**Protein levels in mouse small intestinal crypts along twelve sectors from proximal to distal gut**

The mouse small intestine was cut into twelve consecutive sectors, from the duodenal end to the ileal end, and crypts were isolated from each sector for proteome measurement. Crypts hold the intestinal stem cells, their dividing progeny and the Paneth cells, and their composition and function change along the length of the gut as its roles shift from digestion and hormone release to bile acid and vitamin uptake and immune defence.

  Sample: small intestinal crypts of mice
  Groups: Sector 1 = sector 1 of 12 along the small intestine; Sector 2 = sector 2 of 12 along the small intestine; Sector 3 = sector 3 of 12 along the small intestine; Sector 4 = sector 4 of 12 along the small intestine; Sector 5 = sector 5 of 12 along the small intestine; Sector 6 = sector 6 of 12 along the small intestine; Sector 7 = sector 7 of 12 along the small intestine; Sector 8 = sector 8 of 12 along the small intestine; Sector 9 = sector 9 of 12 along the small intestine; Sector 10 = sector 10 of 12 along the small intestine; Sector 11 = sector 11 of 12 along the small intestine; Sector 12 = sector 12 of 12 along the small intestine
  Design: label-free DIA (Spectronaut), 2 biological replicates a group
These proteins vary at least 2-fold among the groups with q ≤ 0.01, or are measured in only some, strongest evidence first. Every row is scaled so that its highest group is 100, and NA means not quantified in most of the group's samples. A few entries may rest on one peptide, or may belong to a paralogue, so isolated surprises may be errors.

gene_name	accession	name	Sector 1	Sector 2	Sector 3	Sector 4	Sector 5	Sector 6	Sector 7	Sector 8	Sector 9	Sector 10	Sector 11	Sector 12
Gsdmc2	Q2KHK6	Gasdermin-C2	NA	<1	20	25	59	87	95	69	82	70	85	100
Lctl	Q8K1F9	Lactase-like protein	41	31	15	36	100	89	35	9	4	<1	<1	<1
Adh1	P00329	Alcohol dehydrogenase 1	100	69	29	19	16	12	5	5	4	3	3	4
Fabp1	P12710	Fatty acid-binding protein, liver	100	73	35	49	92	71	25	12	9	NA	<1	1
Suox	Q8R086	Sulfite oxidase, mitochondrial	5	4	4	5	6	7	7	11	13	31	100	84
Defa20	Q45VN2	Alpha-defensin 20	1	1	2	5	14	21	58	77	96	76	100	95
Defa22	Q8C1N8	Alpha-defensin 22	3	3	4	9	29	34	82	86	100	83	85	87
H2-Ab1	P14483	H-2 class II histocompatibility antigen, A beta chain	14	5	5	6	25	45	72	66	75	72	100	81
Cda	P56389	Cytidine deaminase	100	76	69	71	62	50	49	26	23	17	14	7
Gip	P48756	Gastric inhibitory polypeptide	100	91	62	53	66	52	40	20	20	10	4	NA
Aadac	Q99PG0	Arylacetamide deacetylase	82	94	71	69	100	61	43	11	9	7	5	7
H2-Eb1	P04230	H-2 class II histocompatibility antigen, E-B beta chain	13	6	7	5	20	30	45	61	77	100	71	83
Tmem135	Q9CYV5	Transmembrane protein 135	100	8	2	3	5	6	5	NA	4	6	6	5
Gsta1	P13745	Glutathione S-transferase A1	100	60	17	15	24	15	8	4	4	3	4	5
H2-Aa	P14434	H-2 class II histocompatibility antigen, A-B alpha chain	21	7	7	5	31	42	69	66	85	63	100	71
H2-DMa	P28078	Class II histocompatibility antigen, M alpha chain	15	NA	NA	6	27	44	56	50	63	60	100	94
Ces1	Q8VCC2	Liver carboxylesterase 1	100	59	52	54	58	50	31	16	7	16	13	14
Ces1e	Q64176	Carboxylesterase 1E	29	25	17	15	16	15	11	63	93	93	100	98
Ugt1a6	Q64435	UDP-glucuronosyltransferase 1A6	100	62	29	16	14	10	8	6	6	8	15	35
Aldob	Q91Y97	Fructose-bisphosphate aldolase B	100	94	72	68	74	60	52	30	27	14	17	14
Naaladl1	Q7M758	Aminopeptidase NAALADL1	6	5	5	12	44	64	58	52	45	86	100	60
Dhrs1	Q99L04	Dehydrogenase/reductase SDR family member 1	77	68	51	64	100	82	49	19	17	12	19	15
Agpat4	Q8K4X7	1-acyl-sn-glycerol-3-phosphate acyltransferase delta	9	20	29	27	43	52	66	54	79	88	100	85
Tkfc	Q8VC30	Triokinase/FMN cyclase	100	72	49	51	62	50	39	35	24	21	20	15
Ces1d	Q8VCT4	Carboxylesterase 1D	100	57	51	54	55	49	28	25	14	11	12	17
Ghrl	Q9EQX0	Appetite-regulating hormone	100	70	67	51	39	36	27	17	14	24	18	20
Fam3d	P97805	Protein FAM3D	23	24	22	24	41	42	56	54	64	88	83	100
Ckap4	Q8BMK4	Cytoskeleton-associated protein 4	26	17	19	19	27	31	42	57	63	95	99	100
Gstt1	Q64471	Glutathione S-transferase theta-1	100	64	62	63	51	41	31	22	20	14	25	25
Gpx1	P11352	Glutathione peroxidase 1	100	88	82	78	73	58	51	45	37	31	35	30
Galnt7	Q80VA0	N-acetylgalactosaminyltransferase 7	30	25	32	35	47	53	59	62	67	65	87	100
Agr2	O88312	Anterior gradient protein 2 homolog	24	24	28	33	45	56	59	82	88	58	93	100
Nucb2	P81117	Nucleobindin-2	29	26	29	36	50	55	66	100	99	87	76	68
Akr1c13	Q8VC28	Aldo-keto reductase family 1 member C13	100	87	59	43	32	29	30	41	36	47	32	41
Pdia5	Q921X9	Protein disulfide-isomerase A5	29	30	37	41	48	48	59	78	79	100	88	100
Ephx1	Q9D379	Epoxide hydrolase 1	100	90	87	85	89	68	66	47	50	36	46	53
Cyp51a1	Q8K0C4	Lanosterol 14-alpha demethylase	40	42	41	40	48	54	57	60	75	96	91	100

Proteins of the proximal gut, including the incretin GIP, ghrelin, alcohol dehydrogenase 1, liver fatty acid-binding protein, aldolase B and glutathione S-transferase A1, are highest in the first sectors and fall towards the distal end. Paneth-cell alpha-defensins and MHC class II chains rise distally, fitting the greater density of Paneth cells and immune activity in the ileum.